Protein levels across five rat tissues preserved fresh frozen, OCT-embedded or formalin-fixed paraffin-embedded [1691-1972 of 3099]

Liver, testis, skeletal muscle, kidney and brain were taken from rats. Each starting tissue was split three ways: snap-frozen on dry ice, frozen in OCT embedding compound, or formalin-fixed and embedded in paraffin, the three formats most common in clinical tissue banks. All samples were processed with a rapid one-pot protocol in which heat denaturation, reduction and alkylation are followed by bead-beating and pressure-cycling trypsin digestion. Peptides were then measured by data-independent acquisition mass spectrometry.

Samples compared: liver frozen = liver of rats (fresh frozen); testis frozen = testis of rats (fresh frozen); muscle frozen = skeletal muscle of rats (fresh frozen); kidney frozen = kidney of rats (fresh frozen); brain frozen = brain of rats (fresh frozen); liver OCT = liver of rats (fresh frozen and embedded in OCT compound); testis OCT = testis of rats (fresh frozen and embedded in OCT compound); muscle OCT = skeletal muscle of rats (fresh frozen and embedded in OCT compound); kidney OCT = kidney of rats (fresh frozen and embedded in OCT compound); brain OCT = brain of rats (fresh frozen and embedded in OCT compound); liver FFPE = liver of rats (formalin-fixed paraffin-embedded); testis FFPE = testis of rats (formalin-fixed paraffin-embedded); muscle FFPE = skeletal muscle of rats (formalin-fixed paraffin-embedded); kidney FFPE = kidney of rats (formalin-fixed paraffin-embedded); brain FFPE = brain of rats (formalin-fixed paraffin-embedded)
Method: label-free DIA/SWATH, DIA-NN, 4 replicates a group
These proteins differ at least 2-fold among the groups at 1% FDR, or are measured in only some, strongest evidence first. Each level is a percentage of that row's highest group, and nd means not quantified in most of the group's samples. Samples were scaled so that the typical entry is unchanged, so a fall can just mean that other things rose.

Gene name,liver frozen,testis frozen,muscle frozen,kidney frozen,brain frozen,liver OCT,testis OCT,muscle OCT,kidney OCT,brain OCT,liver FFPE,testis FFPE,muscle FFPE,kidney FFPE,brain FFPE
Emc2,95,27,59,57,40,85,25,nd,55,45,100,31,78,62,66
Epn1,27,16,nd,22,73,27,15,nd,25,100,23,27,nd,26,55
Ufm1,83,40,34,32,31,100,36,38,46,41,61,25,nd,nd,29
Vcpip1,37,89,nd,22,88,41,100,nd,21,100,54,81,nd,nd,54
Psma6,80,100,49,41,44,57,88,62,40,49,68,93,56,42,53
Rexo2,nd,100,nd,26,53,18,95,nd,26,65,15,64,nd,17,47
Elp1,33,60,nd,33,81,39,60,nd,37,86,56,82,nd,65,100
Pgrmc2,100,57,34,36,38,100,68,30,30,29,83,55,42,32,27
F13a1,23,31,47,nd,nd,nd,21,78,nd,nd,nd,9,100,nd,nd
Rps27a,64,94,79,56,100,44,68,68,46,94,46,78,46,50,77
Rpl28,64,37,23,38,21,84,50,31,38,29,100,72,44,43,39
Galt,77,17,nd,33,21,62,14,nd,39,nd,100,15,nd,52,29
Dpy30,31,80,nd,57,58,29,100,nd,60,56,17,35,nd,14,29
Rps27l/Rps27,90,50,30,36,20,62,39,28,35,21,100,45,35,30,23
Emc8,60,29,22,39,43,50,24,40,40,41,100,47,53,60,55
Col2a1,nd,16,100,15,nd,nd,nd,33,8,nd,nd,nd,43,nd,nd
Cdk1,nd,7,nd,nd,nd,nd,9,100,nd,nd,nd,13,nd,nd,95
Ubac1,19,39,65,13,29,26,33,100,nd,28,nd,50,75,nd,43
Gprc5c,nd,nd,nd,81,nd,7,nd,nd,100,nd,nd,nd,nd,40,nd
Uba5,71,84,nd,40,100,66,73,nd,37,92,80,74,nd,59,82
Cyp3a18,nd,14,nd,nd,nd,100,nd,nd,nd,nd,75,nd,nd,nd,nd
Cacybp,36,100,nd,25,45,25,73,nd,19,40,18,39,nd,12,22
Cyp2b3,22,nd,nd,nd,nd,100,nd,17,nd,nd,95,nd,nd,nd,nd
Kcna1,23,100,nd,nd,27,nd,nd,nd,nd,16,nd,76,nd,nd,25
Eef2,100,46,66,30,25,67,40,59,30,28,58,35,50,24,24
Capza1,41,100,35,31,48,27,74,26,33,43,21,59,nd,23,42
Slc25a15,68,nd,nd,30,17,100,nd,nd,27,nd,47,nd,nd,7,nd
Bsn,nd,4,100,6,17,nd,5,nd,nd,32,2,7,24,nd,21
Nono,45,42,16,43,41,36,37,33,47,50,64,55,25,68,100
Pxn,27,71,69,99,21,29,74,nd,100,nd,27,49,nd,60,nd
Sub1,46,100,nd,43,33,30,81,nd,35,50,20,58,nd,28,28
Crabp1,nd,100,nd,nd,20,nd,90,nd,nd,nd,nd,79,nd,nd,nd
Slc25a51,nd,14,nd,73,67,45,nd,nd,96,100,26,nd,nd,71,99
Eif5,67,100,37,41,64,60,92,38,35,73,41,56,nd,31,37
Wars1,32,63,35,36,100,29,65,69,44,79,25,53,52,39,68
Gripap1,24,37,nd,24,79,23,16,nd,26,92,nd,54,nd,25,100
Taok1,nd,14,nd,21,73,nd,nd,nd,nd,100,nd,nd,nd,nd,nd
Sparc,11,66,nd,nd,62,15,100,nd,31,26,nd,nd,nd,nd,nd
Fbxw5,nd,60,nd,nd,nd,nd,47,nd,nd,nd,16,100,nd,nd,nd
Q00728,nd,15,nd,21,nd,nd,96,nd,nd,nd,30,100,nd,21,nd
Clpb,11,26,100,20,16,13,25,nd,20,17,20,31,nd,28,20
Myadm,28,nd,nd,21,92,21,nd,nd,12,90,20,nd,nd,nd,100
Pcyt1a,41,62,22,46,36,32,64,14,31,29,51,100,nd,61,55
F11r,65,41,nd,65,15,48,28,nd,38,nd,73,62,nd,100,45
Gipc1,24,30,nd,51,100,26,29,nd,53,90,nd,33,nd,37,66
Syngap1,nd,nd,nd,nd,25,15,9,nd,8,100,nd,nd,nd,nd,28
Fyttd1,nd,100,nd,nd,nd,nd,94,57,nd,nd,nd,80,nd,nd,16
Rpl11,100,47,39,48,25,100,59,30,44,32,76,38,29,29,21
Timm44,62,64,85,100,58,89,68,80,94,53,38,36,nd,38,38
Ptpra,nd,16,nd,45,84,nd,7,nd,48,100,nd,nd,nd,50,74
Chp1,25,nd,nd,100,93,19,15,nd,93,51,15,nd,nd,82,75
Mrpl38,28,27,nd,84,51,35,43,nd,54,57,77,79,36,100,94
Csrp2,nd,24,nd,100,nd,nd,15,nd,87,nd,nd,nd,nd,94,20
Jup,79,29,nd,58,44,100,16,nd,64,47,100,22,nd,94,64
Pla2g6,nd,76,53,17,17,nd,69,nd,15,21,nd,100,nd,nd,25
Rpl37a,100,48,nd,21,nd,59,30,nd,19,nd,83,62,nd,36,nd
Hbs1l,36,100,49,32,40,31,86,nd,28,38,18,71,nd,nd,28
Hdac1,38,100,nd,33,27,27,89,nd,40,32,43,97,nd,52,50
Tymp,30,18,nd,nd,32,63,15,nd,nd,nd,100,52,nd,nd,nd
Rpl30,81,44,27,31,22,75,44,21,34,26,100,44,40,28,22
Tmem30a,54,25,nd,38,87,42,21,nd,45,100,23,14,nd,30,57
Rpl10a,100,51,30,39,23,75,46,26,34,25,81,44,39,32,21
Zc3h14,100,83,nd,7,nd,16,74,nd,21,nd,nd,59,nd,nd,nd
Espn,nd,82,nd,17,nd,nd,100,nd,40,nd,nd,86,nd,42,nd
Timm8b,38,63,59,98,79,76,74,nd,100,70,23,nd,nd,nd,nd
Cd200,nd,nd,nd,20,99,nd,nd,nd,nd,100,nd,nd,nd,nd,61
Dtnb,9,nd,88,32,68,24,10,100,24,68,nd,15,nd,28,42
Kif3c,nd,93,nd,14,46,nd,100,nd,13,47,nd,91,nd,nd,34
Copg1,97,30,100,60,29,68,30,nd,60,25,55,25,nd,47,62
Pkn2,nd,16,nd,45,nd,12,nd,61,52,100,nd,9,nd,23,89
Unc119,nd,59,nd,17,13,20,64,nd,24,13,31,100,nd,35,24
Rims1,20,nd,nd,15,59,43,nd,nd,12,100,57,nd,nd,67,63
Trappc4,26,77,nd,45,87,27,82,nd,41,100,nd,55,nd,35,51
Pdcd4,20,90,nd,24,16,16,93,20,25,18,24,100,nd,33,nd
Adrm1,78,100,59,46,51,44,85,45,37,48,65,85,41,20,46
Vkorc1l1,49,23,nd,10,40,43,25,100,nd,36,49,36,nd,nd,nd
Fads1,100,37,nd,nd,nd,71,43,nd,nd,nd,73,35,nd,nd,17
Begain,nd,nd,59,nd,nd,87,46,100,nd,10,nd,nd,nd,nd,nd
Ddx46,28,93,nd,30,29,36,85,nd,36,37,50,100,nd,48,51
Btd,22,23,nd,61,nd,24,24,nd,54,nd,62,37,nd,100,nd
Ryr1,7,nd,71,10,4,25,nd,90,6,7,nd,nd,100,17,7
Vps26a,93,79,30,100,52,76,80,46,92,59,78,100,43,91,62
Irgm,100,nd,nd,20,nd,41,nd,nd,13,nd,49,nd,nd,14,nd
Stx1b,nd,nd,nd,nd,100,nd,nd,nd,nd,72,nd,nd,nd,nd,30
Psma2,85,100,38,50,51,62,87,47,41,53,69,86,71,45,48
Hp1bp3,28,38,54,83,100,31,49,42,87,94,38,35,61,66,92
Mrps26,29,23,66,34,28,15,37,nd,38,29,48,46,nd,100,55
Uqcc3,36,18,100,28,nd,59,19,nd,18,nd,26,nd,nd,nd,nd
Mob4,18,24,nd,25,69,25,24,nd,31,100,23,22,nd,31,80
Gna11,27,30,nd,49,72,24,20,nd,56,88,21,34,nd,55,100
Capg,61,100,62,23,23,20,63,75,91,nd,30,60,51,70,46
Eif3i,47,70,38,36,25,45,70,nd,38,30,74,100,41,51,41
Cntnap1,nd,13,nd,nd,74,nd,nd,nd,24,57,nd,nd,nd,18,100
Oxr1,14,19,nd,nd,65,12,16,nd,nd,100,10,16,nd,nd,58
Cldn11,nd,nd,nd,nd,100,nd,nd,nd,nd,57,nd,nd,nd,nd,18
Txnl1,89,74,80,58,90,73,67,100,51,83,56,46,50,31,55
Abcc3,nd,23,nd,47,94,85,33,nd,50,100,25,nd,nd,38,33
Itsn1,57,24,nd,31,94,52,27,nd,42,100,44,nd,nd,nd,74
Gtf2i,14,35,nd,39,31,18,38,nd,31,30,35,30,nd,31,100
Rps12,100,54,50,48,27,89,59,42,44,25,72,42,37,33,22
Myo1b,100,39,nd,49,44,91,26,nd,45,42,88,nd,nd,51,nd
Gpc1,nd,17,100,nd,13,nd,nd,nd,nd,19,nd,nd,nd,nd,38
Sgta,45,70,55,60,80,37,72,54,55,78,50,76,68,54,100
Tmed7,98,70,nd,51,37,94,70,nd,59,43,100,82,nd,52,26
Lrrfip2,35,100,nd,27,45,38,94,nd,33,33,nd,88,nd,nd,41
Rab21,31,39,76,51,89,30,41,59,50,77,32,30,100,35,56
Nudt5,90,57,18,96,61,88,56,nd,100,48,94,37,nd,83,60
Crot,36,92,nd,32,nd,76,87,nd,31,nd,87,100,nd,47,nd
Pura,17,14,14,24,74,15,16,16,25,73,28,23,27,30,100
Cdh2,55,26,nd,44,77,64,28,nd,41,92,93,42,nd,50,100
Vsnl1,nd,nd,nd,nd,74,nd,nd,nd,nd,100,nd,nd,nd,nd,11
Pank4,12,22,88,25,60,35,23,61,16,49,26,39,100,49,78
Hspb7,nd,nd,100,nd,nd,nd,nd,6,nd,nd,nd,nd,39,nd,nd
Cacnb3,nd,nd,nd,nd,11,nd,nd,nd,nd,22,nd,nd,100,nd,nd
Mff,9,44,47,32,71,nd,54,nd,39,99,nd,45,nd,nd,100
Rin1,nd,16,100,31,16,nd,15,98,43,18,38,nd,50,nd,nd
Spmip4,nd,100,nd,nd,nd,19,86,nd,nd,nd,nd,17,nd,nd,nd
Abcb11,48,nd,nd,12,nd,53,nd,nd,35,100,57,nd,nd,nd,nd
Smpdl3a,95,10,nd,nd,nd,100,nd,nd,nd,nd,85,nd,nd,nd,nd
Appl2,nd,95,nd,14,60,31,99,nd,25,58,34,100,nd,nd,72
Uba1,45,60,63,46,97,54,55,78,47,100,56,49,62,45,90
Vps4a,28,34,32,42,54,36,40,100,41,49,25,40,nd,38,51
Nagk,55,53,nd,100,37,38,68,nd,97,55,20,72,nd,70,32
Mlst8,14,18,nd,23,34,nd,nd,nd,22,59,41,57,nd,88,100
Mrpl37,22,27,100,30,21,22,23,nd,23,37,55,53,nd,90,53
Gc,100,96,43,97,20,63,93,60,80,19,39,31,28,43,12
Nceh1,19,nd,51,19,81,nd,22,nd,17,100,nd,nd,nd,nd,57
Fbxo7,30,59,nd,30,59,40,69,nd,25,63,58,100,nd,48,85
Arhgef11,79,35,28,31,39,94,39,100,93,28,22,6,nd,90,34
Itpr1,6,7,nd,19,22,nd,6,nd,19,41,nd,nd,nd,16,100
Rbmxl1,36,52,nd,35,34,25,42,nd,25,37,46,100,nd,43,72
Mecp2,21,20,nd,54,76,29,20,nd,51,78,nd,nd,nd,63,100
Ehd3,55,31,nd,51,74,58,35,24,58,100,34,26,nd,39,46
Hsd11b2,16,12,67,100,nd,35,nd,nd,88,nd,34,19,73,74,20
Ist1,23,55,54,79,88,24,69,36,73,100,27,66,nd,70,72
Tomm22,27,32,100,37,61,33,37,69,41,56,28,24,nd,22,23
Spata6,nd,100,nd,nd,nd,nd,97,nd,nd,nd,nd,24,nd,nd,nd
Nup62,20,100,nd,40,45,28,92,nd,34,45,nd,67,nd,nd,nd
Ostf1,96,37,88,100,91,81,24,61,96,52,79,40,nd,96,67
Rgs7,nd,nd,nd,nd,8,93,nd,nd,9,11,100,nd,nd,81,8
Rab9a,100,28,nd,69,41,97,35,nd,68,43,57,nd,nd,20,nd
C4bpa,95,22,nd,51,nd,100,34,nd,53,nd,69,nd,nd,27,nd
Lpcat3,71,98,nd,46,20,58,93,nd,42,nd,100,69,nd,nd,nd
Bsg,47,50,63,100,60,54,43,34,64,77,52,32,34,50,50
Bzw1,48,96,16,61,46,51,100,76,59,62,41,60,nd,41,24
Prps2/Prps1,25,39,26,42,72,29,39,53,36,68,42,64,45,43,100
Yipf3,79,39,nd,28,nd,48,40,nd,39,14,100,38,nd,nd,nd
Lamp2,92,90,nd,91,37,73,78,nd,90,38,100,88,nd,65,47
Gpam,100,24,nd,35,18,67,35,nd,11,nd,57,24,nd,nd,nd
Hdgfl2,36,75,nd,28,21,18,72,nd,18,33,27,100,nd,31,44
Parp1,20,59,100,15,7,15,51,nd,12,7,16,45,nd,13,10
Pip5k1c,nd,15,nd,nd,59,nd,nd,nd,nd,100,nd,nd,nd,nd,54
Slc22a5,nd,14,nd,35,nd,nd,nd,nd,38,nd,nd,44,nd,100,nd
Rab14,39,41,29,53,86,30,36,22,50,100,43,46,32,44,83
Prkce,10,16,12,7,69,9,nd,15,nd,100,nd,nd,nd,nd,33
Shroom2,nd,70,nd,32,94,nd,61,nd,19,100,nd,25,nd,nd,36
Cdc5l,30,87,nd,38,29,41,100,nd,39,45,41,89,nd,22,40
Ublcp1,19,100,nd,46,66,22,99,nd,30,80,nd,69,nd,44,54
P08932,100,29,45,11,37,31,53,nd,27,nd,26,nd,nd,nd,nd
Fam107b,nd,100,nd,21,nd,20,83,nd,20,nd,19,42,nd,nd,10
Macroh2a1,56,47,47,100,70,67,48,38,98,61,56,36,36,77,77
Prm2,nd,100,nd,nd,nd,nd,61,nd,nd,nd,nd,13,nd,nd,nd
Ppip5k1,27,54,nd,nd,20,nd,47,nd,nd,34,26,100,nd,nd,38
Dync2h1,16,44,nd,6,24,nd,48,nd,10,15,100,54,nd,35,6
C9,39,66,28,51,53,51,69,53,58,9,58,57,58,100,10
Ncald,nd,9,nd,nd,72,nd,nd,nd,nd,100,nd,nd,nd,nd,55
Mras,nd,nd,nd,15,70,nd,nd,nd,18,100,nd,nd,nd,nd,58
Homer1,nd,nd,19,4,36,nd,23,28,nd,100,nd,nd,nd,22,32
Rps20,92,46,28,51,29,94,61,36,47,30,100,53,51,35,26
Rbm8a,40,100,nd,32,22,30,72,nd,23,20,34,91,nd,28,40
Ppp2r5b,nd,21,nd,14,75,14,22,nd,16,87,nd,26,nd,nd,100
Dbil5,nd,96,nd,nd,nd,nd,100,nd,nd,nd,nd,25,nd,nd,nd
Fcer1g,49,14,nd,100,nd,42,18,nd,69,nd,23,nd,nd,37,nd
Gpcpd1,14,23,100,25,66,nd,17,99,nd,63,nd,nd,nd,nd,58
Elp2,nd,48,nd,36,72,nd,51,nd,19,67,47,84,nd,37,100
Pex5,37,nd,nd,25,nd,59,21,nd,21,nd,100,45,nd,38,34
Nucks1,100,56,44,64,79,65,45,28,100,75,51,18,nd,37,52
Pctp,13,28,nd,100,nd,10,24,nd,5,nd,28,60,nd,18,nd
Hdhd2,20,45,57,35,95,25,82,70,37,100,28,39,nd,17,38
Dnah12,nd,71,nd,nd,nd,nd,80,nd,9,nd,nd,100,nd,nd,23
Cyp2c23,58,nd,nd,83,nd,100,nd,nd,64,nd,51,nd,nd,28,nd
Camk4,nd,86,nd,nd,16,nd,48,nd,nd,21,nd,100,nd,nd,23
Chd5,32,60,79,35,33,33,57,nd,36,25,57,75,nd,82,100
Srsf6,30,67,nd,56,26,23,70,nd,40,23,35,100,nd,74,39
Sae1,27,100,37,30,32,24,94,nd,31,35,27,58,nd,35,44
Dnaaf1,nd,20,nd,19,63,nd,21,nd,nd,100,7,15,nd,nd,nd
Stk11,nd,89,nd,nd,25,16,91,nd,nd,38,nd,100,nd,nd,82
Dad1,100,44,nd,28,nd,91,61,nd,34,nd,91,47,nd,21,nd
Trmu,21,nd,nd,21,42,8,nd,nd,nd,nd,100,nd,nd,44,nd
Lin7a,12,16,nd,nd,34,18,17,nd,nd,100,36,23,nd,nd,77
Entpd2,nd,56,41,21,42,nd,59,nd,23,46,nd,100,nd,33,65
Wdr26,40,35,nd,13,37,58,67,nd,14,47,100,89,nd,nd,47
Cpd,26,36,nd,32,39,28,41,nd,nd,40,69,100,nd,42,55
Ccdc51,48,9,41,45,36,51,nd,nd,47,35,49,100,nd,56,52
Ctss,88,24,nd,80,66,30,nd,nd,62,88,64,58,nd,100,95
Ndel1,10,13,21,28,100,nd,23,39,28,74,nd,nd,nd,nd,87
Bst2,88,17,100,38,nd,57,19,nd,15,nd,19,nd,nd,nd,nd
Akap1,28,56,100,23,36,34,48,nd,23,33,23,34,nd,nd,44
Ppp1r9b,nd,21,nd,12,61,nd,19,nd,nd,100,nd,32,nd,93,77
Pfn1,95,73,45,85,54,100,68,47,77,63,80,43,29,45,37
Cyp4a14,26,nd,nd,100,nd,39,nd,nd,32,nd,29,nd,nd,64,nd
Ampd2,25,30,nd,30,100,51,37,nd,35,70,63,33,nd,34,94
Slc34a1,nd,nd,nd,60,17,nd,nd,100,39,nd,nd,nd,nd,18,nd
Rab4b,nd,76,nd,31,96,nd,87,nd,36,100,nd,77,nd,nd,74
Rbbp7,29,82,17,36,26,28,100,18,37,32,25,57,nd,19,22
Rab12,24,33,50,nd,81,79,51,nd,67,100,22,17,nd,14,22
Cndp1,7,15,nd,26,nd,nd,nd,nd,90,7,nd,nd,nd,100,nd
Fip1l1,23,100,nd,18,nd,21,71,nd,15,nd,25,84,nd,26,45
Bckdk,29,nd,100,55,19,25,nd,76,44,22,35,16,57,70,29
Plcl1,nd,nd,nd,13,100,nd,nd,nd,nd,68,nd,nd,nd,nd,62
Scamp1,17,82,nd,31,83,34,53,nd,34,86,87,100,nd,nd,70
Apeh,53,25,41,46,37,67,28,36,45,39,100,46,55,77,69
Arl1,67,100,nd,63,49,45,65,nd,51,69,26,56,nd,28,57
Rab1b,84,69,77,84,93,43,46,46,79,100,40,41,nd,52,78
Eno2,28,37,48,7,100,nd,9,84,20,63,24,10,nd,10,46
Eif3a,54,63,35,45,30,56,75,40,45,35,73,100,87,55,45
Rack1,100,55,43,46,28,89,59,35,48,31,95,61,40,42,33
Tnnt3,nd,nd,58,48,nd,nd,nd,100,nd,nd,nd,nd,19,nd,nd
Grin1,nd,nd,nd,nd,45,nd,16,nd,nd,100,nd,nd,nd,nd,55
Sugct,24,nd,nd,76,nd,33,nd,nd,100,nd,20,nd,nd,85,nd
P3h1,59,17,nd,65,59,30,16,nd,51,42,77,nd,nd,83,100
Ctps2,28,61,nd,58,54,37,60,nd,74,58,61,100,nd,93,91
Ide,73,71,51,72,35,100,69,38,65,33,78,57,nd,45,42
Kpna1,43,48,65,34,62,32,44,100,30,64,58,60,94,41,77
Hsd3b1,nd,100,nd,nd,nd,nd,55,nd,nd,nd,nd,34,26,nd,nd
Ddb1,46,77,54,46,63,65,80,66,41,68,77,100,71,47,66
Manba,45,26,nd,77,nd,37,28,nd,89,nd,47,31,nd,100,nd
Snrnp200,28,85,81,36,35,31,85,nd,33,42,32,100,nd,51,48
Septin12,13,51,nd,29,63,nd,50,nd,31,nd,nd,100,nd,nd,nd
Prx,nd,11,100,nd,nd,nd,nd,94,nd,nd,nd,nd,nd,nd,nd
Pef1,31,44,38,45,59,45,47,nd,59,57,65,66,nd,73,100
Cyp4a10,50,nd,nd,14,nd,30,nd,nd,nd,nd,100,nd,nd,nd,nd
Rab3gap1,16,40,nd,19,59,27,46,nd,21,60,22,58,nd,100,68
Tppp3,nd,7,100,nd,74,nd,55,52,nd,20,nd,nd,nd,nd,30
Arcn1,100,61,35,60,33,72,59,42,60,34,64,54,nd,60,45
Rras,31,44,34,100,85,34,49,30,95,75,31,39,41,71,51
Mrpl2,14,23,nd,35,31,28,23,nd,28,40,100,75,nd,85,67
M6pr,100,30,nd,75,61,68,32,nd,69,75,73,35,nd,50,63
Nudt18,nd,39,nd,nd,nd,nd,65,nd,nd,nd,nd,100,nd,nd,18
Pigr,61,nd,nd,10,nd,97,nd,nd,10,nd,100,nd,58,10,nd
Tdrd7,23,100,nd,9,11,25,90,nd,nd,9,nd,83,nd,nd,9
Exoc8,31,41,nd,55,84,23,51,nd,61,100,30,66,nd,58,84
Sf3b4,38,97,nd,29,25,28,72,nd,28,26,49,100,nd,nd,92
Brinp1,49,24,74,75,80,29,25,100,75,91,nd,nd,nd,37,94
Lrp2,12,4,nd,100,14,11,nd,nd,83,7,19,50,nd,91,26
Akr1c18,11,nd,nd,41,nd,100,nd,nd,63,nd,46,nd,nd,17,nd
Actl6b,41,100,nd,45,41,20,65,nd,35,24,45,86,nd,61,61
Fkbp9,28,36,nd,79,nd,nd,37,nd,75,nd,23,44,nd,100,nd
Rnps1,36,100,nd,30,20,27,77,nd,27,24,23,44,nd,36,34
Abhd12,27,38,nd,23,100,27,43,nd,27,87,nd,nd,nd,nd,60
Agmat,37,nd,nd,28,nd,53,nd,nd,59,nd,100,nd,nd,64,nd
Man2a1,100,43,nd,43,65,58,44,nd,38,nd,58,51,nd,36,nd
Men1,nd,nd,100,nd,nd,nd,nd,88,nd,nd,nd,nd,21,nd,13
Taok3,51,82,nd,25,nd,91,86,nd,nd,nd,85,100,nd,nd,nd
Vps45,nd,21,nd,33,82,nd,24,nd,33,100,nd,29,nd,36,50
Ropn1,nd,100,nd,26,nd,nd,87,nd,nd,nd,nd,76,nd,nd,nd
Sars1,64,60,38,47,100,57,66,43,51,93,73,61,nd,42,81
Idi1,100,77,nd,25,30,49,55,nd,nd,22,nd,82,nd,nd,nd
Kif5b,45,100,75,79,79,46,96,77,84,58,34,81,57,54,59
Pars2,49,20,nd,81,82,80,58,nd,80,93,100,24,nd,89,61
Plp1,nd,nd,nd,nd,100,nd,nd,nd,nd,61,nd,nd,nd,nd,30
Cttnbp2,nd,nd,nd,nd,97,nd,nd,nd,21,100,8,16,nd,13,58
Ermp1,30,30,nd,45,32,25,40,nd,38,18,48,76,nd,100,57
Itih3,78,58,36,24,100,45,56,28,36,49,49,37,38,49,56
GLTP,nd,5,nd,5,100,nd,nd,nd,9,73,nd,nd,nd,nd,69
Anp32b,59,100,37,64,27,59,100,48,70,35,47,70,nd,41,32
Cdo1,12,nd,nd,nd,nd,100,nd,nd,nd,nd,27,nd,nd,nd,nd
Cyp4f4,49,19,nd,23,nd,93,22,nd,nd,nd,100,27,nd,nd,nd
Cnn1,nd,100,nd,12,nd,nd,67,nd,24,nd,nd,26,nd,19,nd
Nfs1,40,34,43,100,50,57,35,nd,88,30,75,54,nd,92,55
Puf60,38,88,nd,34,48,27,76,nd,31,49,38,100,nd,49,64
Ap1m1,59,87,23,86,87,70,93,47,85,100,39,62,nd,45,56
Eipr1,23,61,nd,26,69,21,51,nd,27,100,41,70,nd,47,80
Dlgap2,nd,nd,26,nd,9,nd,nd,100,nd,36,nd,nd,nd,nd,30
Ecsit,44,nd,nd,100,82,74,20,nd,90,50,81,nd,nd,79,76
Tmx2,38,42,84,48,92,33,38,100,45,77,nd,79,nd,22,43
Tor1aip1,52,100,66,60,25,51,92,nd,63,26,43,58,nd,41,27
Bin2,39,100,nd,nd,nd,18,77,nd,17,nd,24,65,nd,nd,25
Spesp1,nd,63,nd,nd,15,nd,54,nd,nd,nd,nd,100,nd,nd,nd
Wipi2,58,84,nd,28,93,47,77,nd,34,100,51,81,nd,nd,71
Speg,53,nd,91,nd,nd,nd,6,95,nd,6,nd,nd,100,nd,nd
Elavl4/Elavl2,nd,11,nd,nd,94,nd,nd,nd,nd,89,nd,12,nd,nd,100